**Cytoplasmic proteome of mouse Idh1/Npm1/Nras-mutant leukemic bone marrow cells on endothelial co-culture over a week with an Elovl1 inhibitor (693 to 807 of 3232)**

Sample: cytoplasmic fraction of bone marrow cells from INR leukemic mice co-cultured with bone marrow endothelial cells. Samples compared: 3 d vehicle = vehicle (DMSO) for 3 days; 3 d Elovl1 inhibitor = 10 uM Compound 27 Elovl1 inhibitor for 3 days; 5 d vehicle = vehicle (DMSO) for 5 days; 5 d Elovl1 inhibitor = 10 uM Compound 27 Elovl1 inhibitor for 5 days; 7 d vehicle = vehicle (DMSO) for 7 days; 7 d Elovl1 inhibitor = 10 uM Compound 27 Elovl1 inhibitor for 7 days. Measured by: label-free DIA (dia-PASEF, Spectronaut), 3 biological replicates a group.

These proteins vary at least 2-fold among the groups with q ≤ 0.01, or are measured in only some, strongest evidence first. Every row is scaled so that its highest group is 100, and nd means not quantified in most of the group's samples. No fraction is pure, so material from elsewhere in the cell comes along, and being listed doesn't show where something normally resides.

Actin, cytoplasmic 1 (Actb): 3 d vehicle = 36, 3 d Elovl1 inhibitor = 40, 5 d vehicle = 49, 5 d Elovl1 inhibitor = 70, 7 d vehicle = 78, 7 d Elovl1 inhibitor = 100; Ribonucleoside-diphosphate reductase large subunit (Rrm1): 3 d vehicle = 94, 3 d Elovl1 inhibitor = 100, 5 d vehicle = 82, 5 d Elovl1 inhibitor = 71, 7 d vehicle = 57, 7 d Elovl1 inhibitor = 31; Tyrosine-protein kinase Fes/Fps (Fes): 3 d vehicle = 39, 3 d Elovl1 inhibitor = 36, 5 d vehicle = 64, 5 d Elovl1 inhibitor = 58, 7 d vehicle = 100, 7 d Elovl1 inhibitor = 76; AP-1 complex subunit mu-2 (Ap1m2): 3 d vehicle = 35, 3 d Elovl1 inhibitor = 48, 5 d vehicle = 60, 5 d Elovl1 inhibitor = 95, 7 d vehicle = 100, 7 d Elovl1 inhibitor = 98; Nuclear transcription factor Y subunit gamma (Nfyc): 3 d vehicle = 100, 3 d Elovl1 inhibitor = 81, 5 d vehicle = 52, 5 d Elovl1 inhibitor = 46, 7 d vehicle = 26, 7 d Elovl1 inhibitor = 26; Cyclin-dependent kinases regulatory subunit 1 (Cks1b): 3 d vehicle = 89, 3 d Elovl1 inhibitor = 100, 5 d vehicle = 68, 5 d Elovl1 inhibitor = 63, 7 d vehicle = 40, 7 d Elovl1 inhibitor = 16; Semaphorin-4A (Sema4a): 3 d vehicle = 36, 3 d Elovl1 inhibitor = 26, 5 d vehicle = 74, 5 d Elovl1 inhibitor = 48, 7 d vehicle = 100, 7 d Elovl1 inhibitor = 57; Ras GTPase-activating-like protein IQGAP1 (Iqgap1): 3 d vehicle = 41, 3 d Elovl1 inhibitor = 37, 5 d vehicle = 55, 5 d Elovl1 inhibitor = 70, 7 d vehicle = 81, 7 d Elovl1 inhibitor = 100; Arylsulfatase A (Arsa): 3 d vehicle = 28, 3 d Elovl1 inhibitor = 42, 5 d vehicle = 59, 5 d Elovl1 inhibitor = 99, 7 d vehicle = 85, 7 d Elovl1 inhibitor = 100; Mothers against decapentaplegic homolog 5 (Smad5): 3 d vehicle = 100, 3 d Elovl1 inhibitor = 81, 5 d vehicle = 67, 5 d Elovl1 inhibitor = 43, 7 d vehicle = 42, 7 d Elovl1 inhibitor = 26; Protein Spindly (Spdl1): 3 d vehicle = 77, 3 d Elovl1 inhibitor = 100, 5 d vehicle = 40, 5 d Elovl1 inhibitor = 62, 7 d vehicle = 26, 7 d Elovl1 inhibitor = 25; DNA repair protein RAD51 homolog 1 (Rad51): 3 d vehicle = 93, 3 d Elovl1 inhibitor = 100, 5 d vehicle = 46, 5 d Elovl1 inhibitor = 52, 7 d vehicle = 32, 7 d Elovl1 inhibitor = 27; Glypican-1 (Gpc1): 3 d vehicle = 70, 3 d Elovl1 inhibitor = 44, 5 d vehicle = 100, 5 d Elovl1 inhibitor = 29, 7 d vehicle = 71, 7 d Elovl1 inhibitor = 26; Microfibril-associated glycoprotein 3 (Mfap3): 3 d vehicle = 22, 3 d Elovl1 inhibitor = 55, 5 d vehicle = 30, 5 d Elovl1 inhibitor = 84, 7 d vehicle = 32, 7 d Elovl1 inhibitor = 100; RNA-binding protein 25 (Rbm25): 3 d vehicle = 100, 3 d Elovl1 inhibitor = 93, 5 d vehicle = 69, 5 d Elovl1 inhibitor = 58, 7 d vehicle = 38, 7 d Elovl1 inhibitor = 27; Retinoic acid-induced protein 3 (Gprc5a): 3 d vehicle = 55, 3 d Elovl1 inhibitor = 100, 5 d vehicle = 41, 5 d Elovl1 inhibitor = 71, 7 d vehicle = 16, 7 d Elovl1 inhibitor = 22; Calcium homeostasis endoplasmic reticulum protein (Cherp): 3 d vehicle = 100, 3 d Elovl1 inhibitor = 81, 5 d vehicle = 74, 5 d Elovl1 inhibitor = 55, 7 d vehicle = 41, 7 d Elovl1 inhibitor = 27; M-phase inducer phosphatase 2 (Cdc25b): 3 d vehicle = 38, 3 d Elovl1 inhibitor = 32, 5 d vehicle = 14, 5 d Elovl1 inhibitor = 13, 7 d vehicle = 5, 7 d Elovl1 inhibitor = 100; Arrestin-C (Arr3): 3 d vehicle = 20, 3 d Elovl1 inhibitor = 18, 5 d vehicle = 63, 5 d Elovl1 inhibitor = 57, 7 d vehicle = 100, 7 d Elovl1 inhibitor = 99; FYVE, RhoGEF and PH domain-containing protein 4 (Fgd4): 3 d vehicle = 35, 3 d Elovl1 inhibitor = 37, 5 d vehicle = 62, 5 d Elovl1 inhibitor = 76, 7 d vehicle = 100, 7 d Elovl1 inhibitor = 100; Platelet glycoprotein 4 (Cd36): 3 d vehicle = 8, 3 d Elovl1 inhibitor = nd, 5 d vehicle = nd, 5 d Elovl1 inhibitor = 22, 7 d vehicle = 19, 7 d Elovl1 inhibitor = 100; Beta-parvin (Parvb): 3 d vehicle = 29, 3 d Elovl1 inhibitor = 45, 5 d vehicle = 27, 5 d Elovl1 inhibitor = 83, 7 d vehicle = 50, 7 d Elovl1 inhibitor = 100; Serine/arginine-rich splicing factor 1 (Srsf1): 3 d vehicle = 100, 3 d Elovl1 inhibitor = 99, 5 d vehicle = 74, 5 d Elovl1 inhibitor = 64, 7 d vehicle = 49, 7 d Elovl1 inhibitor = 31; Citron Rho-interacting kinase (Cit): 3 d vehicle = 100, 3 d Elovl1 inhibitor = 93, 5 d vehicle = 73, 5 d Elovl1 inhibitor = 67, 7 d vehicle = 48, 7 d Elovl1 inhibitor = 34.
Pleckstrin homology domain-containing family M member 2 (Plekhm2): 3 d vehicle = 32, 3 d Elovl1 inhibitor = 45, 5 d vehicle = 42, 5 d Elovl1 inhibitor = 74, 7 d vehicle = 58, 7 d Elovl1 inhibitor = 100; Baculoviral IAP repeat-containing protein 1e (Naip5): 3 d vehicle = 36, 3 d Elovl1 inhibitor = 38, 5 d vehicle = 56, 5 d Elovl1 inhibitor = 84, 7 d vehicle = 82, 7 d Elovl1 inhibitor = 100; Glycine amidinotransferase, mitochondrial (Gatm): 3 d vehicle = 30, 3 d Elovl1 inhibitor = 36, 5 d vehicle = 100, 5 d Elovl1 inhibitor = 54, 7 d vehicle = 77, 7 d Elovl1 inhibitor = 23; Ubiquitin-like domain-containing CTD phosphatase 1 (Ublcp1): 3 d vehicle = 26, 3 d Elovl1 inhibitor = 23, 5 d vehicle = 30, 5 d Elovl1 inhibitor = 54, 7 d vehicle = 42, 7 d Elovl1 inhibitor = 100; Ran guanine nucleotide release factor (Rangrf): 3 d vehicle = 100, 3 d Elovl1 inhibitor = 93, 5 d vehicle = 81, 5 d Elovl1 inhibitor = 51, 7 d vehicle = 52, 7 d Elovl1 inhibitor = 24; RNA-binding protein with multiple splicing (Rbpms): 3 d vehicle = 21, 3 d Elovl1 inhibitor = 29, 5 d vehicle = 48, 5 d Elovl1 inhibitor = 76, 7 d vehicle = 75, 7 d Elovl1 inhibitor = 100; Sphingomyelin phosphodiesterase (Smpd1): 3 d vehicle = 27, 3 d Elovl1 inhibitor = 54, 5 d vehicle = 63, 5 d Elovl1 inhibitor = 84, 7 d vehicle = 98, 7 d Elovl1 inhibitor = 100; Collagen alpha-1(XXV) chain (Col25a1): 3 d vehicle = 45, 3 d Elovl1 inhibitor = 25, 5 d vehicle = 94, 5 d Elovl1 inhibitor = 33, 7 d vehicle = 100, 7 d Elovl1 inhibitor = 31; Fructose-bisphosphate aldolase A (Aldoa): 3 d vehicle = 38, 3 d Elovl1 inhibitor = 39, 5 d vehicle = 63, 5 d Elovl1 inhibitor = 68, 7 d vehicle = 98, 7 d Elovl1 inhibitor = 100; Coronin-1B (Coro1b): 3 d vehicle = 33, 3 d Elovl1 inhibitor = 30, 5 d vehicle = 42, 5 d Elovl1 inhibitor = 52, 7 d vehicle = 81, 7 d Elovl1 inhibitor = 100; Ras-related protein R-Ras (Rras): 3 d vehicle = 29, 3 d Elovl1 inhibitor = 44, 5 d vehicle = 49, 5 d Elovl1 inhibitor = 80, 7 d vehicle = 85, 7 d Elovl1 inhibitor = 100; ETS-related transcription factor Elf-1 (Elf1): 3 d vehicle = 100, 3 d Elovl1 inhibitor = 75, 5 d vehicle = 59, 5 d Elovl1 inhibitor = 33, 7 d vehicle = 32, 7 d Elovl1 inhibitor = 23; Nuclear valosin-containing protein-like (Nvl): 3 d vehicle = 94, 3 d Elovl1 inhibitor = 100, 5 d vehicle = 57, 5 d Elovl1 inhibitor = 44, 7 d vehicle = 34, 7 d Elovl1 inhibitor = 28; Mast/stem cell growth factor receptor Kit (Kit): 3 d vehicle = 100, 3 d Elovl1 inhibitor = 61, 5 d vehicle = 31, 5 d Elovl1 inhibitor = 17, 7 d vehicle = 19, 7 d Elovl1 inhibitor = 43; Endoglin (Eng): 3 d vehicle = 17, 3 d Elovl1 inhibitor = 29, 5 d vehicle = nd, 5 d Elovl1 inhibitor = 54, 7 d vehicle = 29, 7 d Elovl1 inhibitor = 100; MRG/MORF4L-binding protein (Mrgbp): 3 d vehicle = 100, 3 d Elovl1 inhibitor = 67, 5 d vehicle = 59, 5 d Elovl1 inhibitor = 35, 7 d vehicle = 38, 7 d Elovl1 inhibitor = 28; Thymosin beta-10 (Tmsb10): 3 d vehicle = 26, 3 d Elovl1 inhibitor = 18, 5 d vehicle = 38, 5 d Elovl1 inhibitor = 52, 7 d vehicle = 51, 7 d Elovl1 inhibitor = 100; Heterogeneous nuclear ribonucleoprotein A0 (Hnrnpa0): 3 d vehicle = 100, 3 d Elovl1 inhibitor = 67, 5 d vehicle = 45, 5 d Elovl1 inhibitor = 38, 7 d vehicle = 22, 7 d Elovl1 inhibitor = 18; Ribosome biogenesis protein WDR12 (Wdr12): 3 d vehicle = 100, 3 d Elovl1 inhibitor = 93, 5 d vehicle = 81, 5 d Elovl1 inhibitor = 53, 7 d vehicle = 62, 7 d Elovl1 inhibitor = 36; Thymidylate kinase (Dtymk): 3 d vehicle = 100, 3 d Elovl1 inhibitor = 81, 5 d vehicle = 85, 5 d Elovl1 inhibitor = 60, 7 d vehicle = 60, 7 d Elovl1 inhibitor = 33; Smad nuclear-interacting protein 1 (Snip1): 3 d vehicle = 99, 3 d Elovl1 inhibitor = 100, 5 d vehicle = 75, 5 d Elovl1 inhibitor = 54, 7 d vehicle = 40, 7 d Elovl1 inhibitor = 25; Beta-hexosaminidase subunit beta (Hexb): 3 d vehicle = 32, 3 d Elovl1 inhibitor = 52, 5 d vehicle = 63, 5 d Elovl1 inhibitor = 91, 7 d vehicle = 92, 7 d Elovl1 inhibitor = 100; Biotinidase (Btd): 3 d vehicle = 25, 3 d Elovl1 inhibitor = 36, 5 d vehicle = 49, 5 d Elovl1 inhibitor = 84, 7 d vehicle = 68, 7 d Elovl1 inhibitor = 100; Superoxide dismutase [Mn], mitochondrial (Sod2): 3 d vehicle = 29, 3 d Elovl1 inhibitor = 49, 5 d vehicle = 61, 5 d Elovl1 inhibitor = 98, 7 d vehicle = 63, 7 d Elovl1 inhibitor = 100.
Ras-related protein Rap-1b (Rap1b): 3 d vehicle = 30, 3 d Elovl1 inhibitor = 38, 5 d vehicle = 49, 5 d Elovl1 inhibitor = 67, 7 d vehicle = 75, 7 d Elovl1 inhibitor = 100; Isocitrate dehydrogenase [NADP], mitochondrial (Idh2): 3 d vehicle = 58, 3 d Elovl1 inhibitor = 57, 5 d vehicle = 100, 5 d Elovl1 inhibitor = 29, 7 d vehicle = 21, 7 d Elovl1 inhibitor = 23; Guanine nucleotide exchange factor for Rab-3A (Rab3il1): 3 d vehicle = 24, 3 d Elovl1 inhibitor = 25, 5 d vehicle = 22, 5 d Elovl1 inhibitor = 52, 7 d vehicle = 29, 7 d Elovl1 inhibitor = 100; SUMO-interacting motif-containing protein 1 (Simc1): 3 d vehicle = 100, 3 d Elovl1 inhibitor = 85, 5 d vehicle = 50, 5 d Elovl1 inhibitor = 37, 7 d vehicle = 31, 7 d Elovl1 inhibitor = 23; Histone-lysine N-methyltransferase SETD1A (Setd1a): 3 d vehicle = 100, 3 d Elovl1 inhibitor = 71, 5 d vehicle = 55, 5 d Elovl1 inhibitor = 39, 7 d vehicle = 40, 7 d Elovl1 inhibitor = 24; Ubiquitin-associated and SH3 domain-containing protein B (Ubash3b): 3 d vehicle = 44, 3 d Elovl1 inhibitor = 37, 5 d vehicle = 58, 5 d Elovl1 inhibitor = 59, 7 d vehicle = 95, 7 d Elovl1 inhibitor = 100; Homeobox protein Meis1 (Meis1): 3 d vehicle = 97, 3 d Elovl1 inhibitor = 100, 5 d vehicle = 71, 5 d Elovl1 inhibitor = 66, 7 d vehicle = 46, 7 d Elovl1 inhibitor = 26; Interleukin-1 receptor-associated kinase-like 2 (Irak2): 3 d vehicle = 25, 3 d Elovl1 inhibitor = 42, 5 d vehicle = 34, 5 d Elovl1 inhibitor = 100, 7 d vehicle = 39, 7 d Elovl1 inhibitor = 56; Macrosialin (Cd68): 3 d vehicle = 27, 3 d Elovl1 inhibitor = 62, 5 d vehicle = 30, 5 d Elovl1 inhibitor = 100, 7 d vehicle = 45, 7 d Elovl1 inhibitor = 92; Flap endonuclease 1 (Fen1): 3 d vehicle = 100, 3 d Elovl1 inhibitor = 68, 5 d vehicle = 68, 5 d Elovl1 inhibitor = 37, 7 d vehicle = 46, 7 d Elovl1 inhibitor = 32; Chromatin modification-related protein MEAF6 (Meaf6): 3 d vehicle = 100, 3 d Elovl1 inhibitor = 91, 5 d vehicle = 54, 5 d Elovl1 inhibitor = 52, 7 d vehicle = 32, 7 d Elovl1 inhibitor = 30; Na(+)/H(+) exchange regulatory cofactor NHE-RF2 (Nherf2): 3 d vehicle = 78, 3 d Elovl1 inhibitor = 100, 5 d vehicle = 41, 5 d Elovl1 inhibitor = 70, 7 d vehicle = 28, 7 d Elovl1 inhibitor = 49; Cell division cycle-associated protein 4 (Cdca4): 3 d vehicle = 26, 3 d Elovl1 inhibitor = 17, 5 d vehicle = 31, 5 d Elovl1 inhibitor = 33, 7 d vehicle = 58, 7 d Elovl1 inhibitor = 100; Cleavage stimulation factor subunit 2 (Cstf2): 3 d vehicle = 100, 3 d Elovl1 inhibitor = 75, 5 d vehicle = 71, 5 d Elovl1 inhibitor = 47, 7 d vehicle = 42, 7 d Elovl1 inhibitor = 33; Suppressor of SWI4 1 homolog (Ppan): 3 d vehicle = 100, 3 d Elovl1 inhibitor = 90, 5 d vehicle = 52, 5 d Elovl1 inhibitor = 36, 7 d vehicle = 46, 7 d Elovl1 inhibitor = 27; Hematopoietic lineage cell-specific protein (Hcls1): 3 d vehicle = 38, 3 d Elovl1 inhibitor = 39, 5 d vehicle = 44, 5 d Elovl1 inhibitor = 81, 7 d vehicle = 75, 7 d Elovl1 inhibitor = 100; Sorting nexin-18 (Snx18): 3 d vehicle = 32, 3 d Elovl1 inhibitor = 41, 5 d vehicle = 50, 5 d Elovl1 inhibitor = 95, 7 d vehicle = 75, 7 d Elovl1 inhibitor = 100; Long-chain-fatty-acid--CoA ligase 4 (Acsl4): 3 d vehicle = 33, 3 d Elovl1 inhibitor = 54, 5 d vehicle = 36, 5 d Elovl1 inhibitor = 86, 7 d vehicle = 71, 7 d Elovl1 inhibitor = 100; Microphthalmia-associated transcription factor (Mitf): 3 d vehicle = 29, 3 d Elovl1 inhibitor = 30, 5 d vehicle = 42, 5 d Elovl1 inhibitor = 78, 7 d vehicle = 86, 7 d Elovl1 inhibitor = 100; 3-hydroxyanthranilate 3,4-dioxygenase (Haao): 3 d vehicle = 46, 3 d Elovl1 inhibitor = 33, 5 d vehicle = 71, 5 d Elovl1 inhibitor = 44, 7 d vehicle = 100, 7 d Elovl1 inhibitor = 48; Choline transporter-like protein 1 (Slc44a1): 3 d vehicle = 24, 3 d Elovl1 inhibitor = 20, 5 d vehicle = 33, 5 d Elovl1 inhibitor = 58, 7 d vehicle = 60, 7 d Elovl1 inhibitor = 100; F-box only protein 4 (Fbxo4): 3 d vehicle = 44, 3 d Elovl1 inhibitor = 35, 5 d vehicle = 70, 5 d Elovl1 inhibitor = 64, 7 d vehicle = 100, 7 d Elovl1 inhibitor = 84; EH domain-containing protein 1 (Ehd1): 3 d vehicle = 33, 3 d Elovl1 inhibitor = 40, 5 d vehicle = 44, 5 d Elovl1 inhibitor = 85, 7 d vehicle = 82, 7 d Elovl1 inhibitor = 100; SH3 domain-binding glutamic acid-rich-like protein 3 (Sh3bgrl3): 3 d vehicle = 35, 3 d Elovl1 inhibitor = 41, 5 d vehicle = 50, 5 d Elovl1 inhibitor = 71, 7 d vehicle = 85, 7 d Elovl1 inhibitor = 100.
DnaJ homolog subfamily C member 1 (Dnajc1): 3 d vehicle = 28, 3 d Elovl1 inhibitor = 42, 5 d vehicle = 59, 5 d Elovl1 inhibitor = 85, 7 d vehicle = 62, 7 d Elovl1 inhibitor = 100; Calpain-2 catalytic subunit (Capn2): 3 d vehicle = 33, 3 d Elovl1 inhibitor = 33, 5 d vehicle = 51, 5 d Elovl1 inhibitor = 76, 7 d vehicle = 91, 7 d Elovl1 inhibitor = 100; Destrin (Dstn): 3 d vehicle = 38, 3 d Elovl1 inhibitor = 29, 5 d vehicle = 75, 5 d Elovl1 inhibitor = 50, 7 d vehicle = 100, 7 d Elovl1 inhibitor = 73; Probable ATP-dependent RNA helicase DDX17 (Ddx17): 3 d vehicle = 100, 3 d Elovl1 inhibitor = 89, 5 d vehicle = 51, 5 d Elovl1 inhibitor = 50, 7 d vehicle = 41, 7 d Elovl1 inhibitor = 28; Inositol polyphosphate-4-phosphatase type I A (Inpp4a): 3 d vehicle = 33, 3 d Elovl1 inhibitor = 34, 5 d vehicle = 62, 5 d Elovl1 inhibitor = 74, 7 d vehicle = 88, 7 d Elovl1 inhibitor = 100; Protein zwilch homolog (Zwilch): 3 d vehicle = 100, 3 d Elovl1 inhibitor = 84, 5 d vehicle = 68, 5 d Elovl1 inhibitor = 62, 7 d vehicle = 51, 7 d Elovl1 inhibitor = 35; Transcription factor Sp2 (Sp2): 3 d vehicle = 100, 3 d Elovl1 inhibitor = 69, 5 d vehicle = 71, 5 d Elovl1 inhibitor = 40, 7 d vehicle = 27, 7 d Elovl1 inhibitor = 16; Luc7-like protein 3 (Luc7l3): 3 d vehicle = 99, 3 d Elovl1 inhibitor = 100, 5 d vehicle = 72, 5 d Elovl1 inhibitor = 68, 7 d vehicle = 46, 7 d Elovl1 inhibitor = 31; 2'-5'-oligoadenylate synthase 3 (Oas3): 3 d vehicle = 36, 3 d Elovl1 inhibitor = 46, 5 d vehicle = 46, 5 d Elovl1 inhibitor = 82, 7 d vehicle = 75, 7 d Elovl1 inhibitor = 100; Phosphoethanolamine/phosphocholine phosphatase (Phospho1): 3 d vehicle = 21, 3 d Elovl1 inhibitor = 24, 5 d vehicle = 34, 5 d Elovl1 inhibitor = 52, 7 d vehicle = 55, 7 d Elovl1 inhibitor = 100; Prostaglandin G/H synthase 2 (Ptgs2): 3 d vehicle = 28, 3 d Elovl1 inhibitor = 41, 5 d vehicle = 20, 5 d Elovl1 inhibitor = 58, 7 d vehicle = 35, 7 d Elovl1 inhibitor = 100; Protein IWS1 homolog (Iws1): 3 d vehicle = 100, 3 d Elovl1 inhibitor = 88, 5 d vehicle = 72, 5 d Elovl1 inhibitor = 53, 7 d vehicle = 41, 7 d Elovl1 inhibitor = 33; N-acetylglucosamine-6-phosphate deacetylase (Amdhd2): 3 d vehicle = 35, 3 d Elovl1 inhibitor = 35, 5 d vehicle = 48, 5 d Elovl1 inhibitor = 65, 7 d vehicle = 75, 7 d Elovl1 inhibitor = 100; pre-mRNA 3' end processing protein WDR33 (Wdr33): 3 d vehicle = 100, 3 d Elovl1 inhibitor = 83, 5 d vehicle = 65, 5 d Elovl1 inhibitor = 49, 7 d vehicle = 45, 7 d Elovl1 inhibitor = 32; UDP-glucose 6-dehydrogenase (Ugdh): 3 d vehicle = 52, 3 d Elovl1 inhibitor = 34, 5 d vehicle = 84, 5 d Elovl1 inhibitor = 64, 7 d vehicle = 96, 7 d Elovl1 inhibitor = 100; Homeobox protein Hox-A10 (Hoxa10): 3 d vehicle = 100, 3 d Elovl1 inhibitor = 68, 5 d vehicle = 67, 5 d Elovl1 inhibitor = 41, 7 d vehicle = 42, 7 d Elovl1 inhibitor = 26; Annexin A4 (Anxa4): 3 d vehicle = 28, 3 d Elovl1 inhibitor = 39, 5 d vehicle = 36, 5 d Elovl1 inhibitor = 77, 7 d vehicle = 52, 7 d Elovl1 inhibitor = 100; RNA cytidine acetyltransferase (Nat10): 3 d vehicle = 100, 3 d Elovl1 inhibitor = 99, 5 d vehicle = 50, 5 d Elovl1 inhibitor = 39, 7 d vehicle = 37, 7 d Elovl1 inhibitor = 34; WD repeat-containing protein 41 (Wdr41): 3 d vehicle = 32, 3 d Elovl1 inhibitor = 35, 5 d vehicle = 42, 5 d Elovl1 inhibitor = 67, 7 d vehicle = 60, 7 d Elovl1 inhibitor = 100; Putative phospholipase B-like 2 (Plbd2): 3 d vehicle = 27, 3 d Elovl1 inhibitor = 40, 5 d vehicle = 54, 5 d Elovl1 inhibitor = 88, 7 d vehicle = 70, 7 d Elovl1 inhibitor = 100; H/ACA ribonucleoprotein complex non-core subunit NAF1 (Naf1): 3 d vehicle = 100, 3 d Elovl1 inhibitor = 98, 5 d vehicle = 67, 5 d Elovl1 inhibitor = 50, 7 d vehicle = 40, 7 d Elovl1 inhibitor = 28; DCN1-like protein 3 (Dcun1d3): 3 d vehicle = 20, 3 d Elovl1 inhibitor = 33, 5 d vehicle = 40, 5 d Elovl1 inhibitor = 65, 7 d vehicle = 75, 7 d Elovl1 inhibitor = 100; UDP-glucuronosyltransferase 1A7 (Ugt1a7): 3 d vehicle = 12, 3 d Elovl1 inhibitor = 33, 5 d vehicle = 21, 5 d Elovl1 inhibitor = 37, 7 d vehicle = 30, 7 d Elovl1 inhibitor = 100; Probable ATP-dependent RNA helicase DDX56 (Ddx56): 3 d vehicle = 100, 3 d Elovl1 inhibitor = 87, 5 d vehicle = 64, 5 d Elovl1 inhibitor = 49, 7 d vehicle = 39, 7 d Elovl1 inhibitor = 25.
Probable ATP-dependent RNA helicase DDX47 (Ddx47): 3 d vehicle = 100, 3 d Elovl1 inhibitor = 96, 5 d vehicle = 90, 5 d Elovl1 inhibitor = 48, 7 d vehicle = 52, 7 d Elovl1 inhibitor = 30; Cyclic AMP-dependent transcription factor ATF-1 (Atf1): 3 d vehicle = 99, 3 d Elovl1 inhibitor = 100, 5 d vehicle = 34, 5 d Elovl1 inhibitor = 40, 7 d vehicle = 26, 7 d Elovl1 inhibitor = 25; Pseudouridylate synthase 7 homolog (Pus7): 3 d vehicle = 100, 3 d Elovl1 inhibitor = 92, 5 d vehicle = 85, 5 d Elovl1 inhibitor = 51, 7 d vehicle = 60, 7 d Elovl1 inhibitor = 34; Pre-B-cell leukemia transcription factor 2 (Pbx2): 3 d vehicle = 100, 3 d Elovl1 inhibitor = 75, 5 d vehicle = 72, 5 d Elovl1 inhibitor = 44, 7 d vehicle = 42, 7 d Elovl1 inhibitor = 23; Interferon regulatory factor 9 (Irf9): 3 d vehicle = 98, 3 d Elovl1 inhibitor = 100, 5 d vehicle = 61, 5 d Elovl1 inhibitor = 81, 7 d vehicle = 32, 7 d Elovl1 inhibitor = 45; E3 ubiquitin-protein ligase ZFP91 (Zfp91): 3 d vehicle = 85, 3 d Elovl1 inhibitor = 100, 5 d vehicle = 43, 5 d Elovl1 inhibitor = 41, 7 d vehicle = 27, 7 d Elovl1 inhibitor = nd; Angiomotin (Amot): 3 d vehicle = 100, 3 d Elovl1 inhibitor = 74, 5 d vehicle = 77, 5 d Elovl1 inhibitor = 47, 7 d vehicle = 59, 7 d Elovl1 inhibitor = 31; Fanconi anemia group A protein homolog (Fanca): 3 d vehicle = 100, 3 d Elovl1 inhibitor = 84, 5 d vehicle = 76, 5 d Elovl1 inhibitor = 46, 7 d vehicle = 44, 7 d Elovl1 inhibitor = 29; Neutrophil cytosol factor 2 (Ncf2): 3 d vehicle = 41, 3 d Elovl1 inhibitor = 38, 5 d vehicle = 57, 5 d Elovl1 inhibitor = 78, 7 d vehicle = 88, 7 d Elovl1 inhibitor = 100; snRNA-activating protein complex subunit 1 (Snapc1): 3 d vehicle = 93, 3 d Elovl1 inhibitor = 100, 5 d vehicle = 80, 5 d Elovl1 inhibitor = 60, 7 d vehicle = 53, 7 d Elovl1 inhibitor = 29; Condensin-2 complex subunit H2 (Ncaph2): 3 d vehicle = 100, 3 d Elovl1 inhibitor = 81, 5 d vehicle = 83, 5 d Elovl1 inhibitor = 51, 7 d vehicle = 55, 7 d Elovl1 inhibitor = 32; Neutrophil cytosol factor 4 (Ncf4): 3 d vehicle = 38, 3 d Elovl1 inhibitor = 36, 5 d vehicle = 54, 5 d Elovl1 inhibitor = 76, 7 d vehicle = 92, 7 d Elovl1 inhibitor = 100; Serine/Arginine-related protein 53 (Rsrc1): 3 d vehicle = 100, 3 d Elovl1 inhibitor = 72, 5 d vehicle = 65, 5 d Elovl1 inhibitor = 44, 7 d vehicle = 41, 7 d Elovl1 inhibitor = 28; Proline-serine-threonine phosphatase-interacting protein 1 (Pstpip1): 3 d vehicle = 37, 3 d Elovl1 inhibitor = 34, 5 d vehicle = 57, 5 d Elovl1 inhibitor = 65, 7 d vehicle = 100, 7 d Elovl1 inhibitor = 88; Ashwin (Q922M7): 3 d vehicle = 100, 3 d Elovl1 inhibitor = 65, 5 d vehicle = 48, 5 d Elovl1 inhibitor = 30, 7 d vehicle = 37, 7 d Elovl1 inhibitor = 22; Lamina-associated polypeptide 2, isoforms alpha/zeta (Tmpo): 3 d vehicle = 82, 3 d Elovl1 inhibitor = 100, 5 d vehicle = 48, 5 d Elovl1 inhibitor = 47, 7 d vehicle = 26, 7 d Elovl1 inhibitor = 30; Thymidylate synthase (Tyms): 3 d vehicle = 100, 3 d Elovl1 inhibitor = 93, 5 d vehicle = 86, 5 d Elovl1 inhibitor = 77, 7 d vehicle = 57, 7 d Elovl1 inhibitor = 38; Serine/threonine-protein kinase PRP4 homolog (Prp4k): 3 d vehicle = 100, 3 d Elovl1 inhibitor = 87, 5 d vehicle = 43, 5 d Elovl1 inhibitor = 41, 7 d vehicle = 39, 7 d Elovl1 inhibitor = 29; Transcription factor E2F8 (E2f8): 3 d vehicle = 100, 3 d Elovl1 inhibitor = 88, 5 d vehicle = 36, 5 d Elovl1 inhibitor = 34, 7 d vehicle = 19, 7 d Elovl1 inhibitor = 15.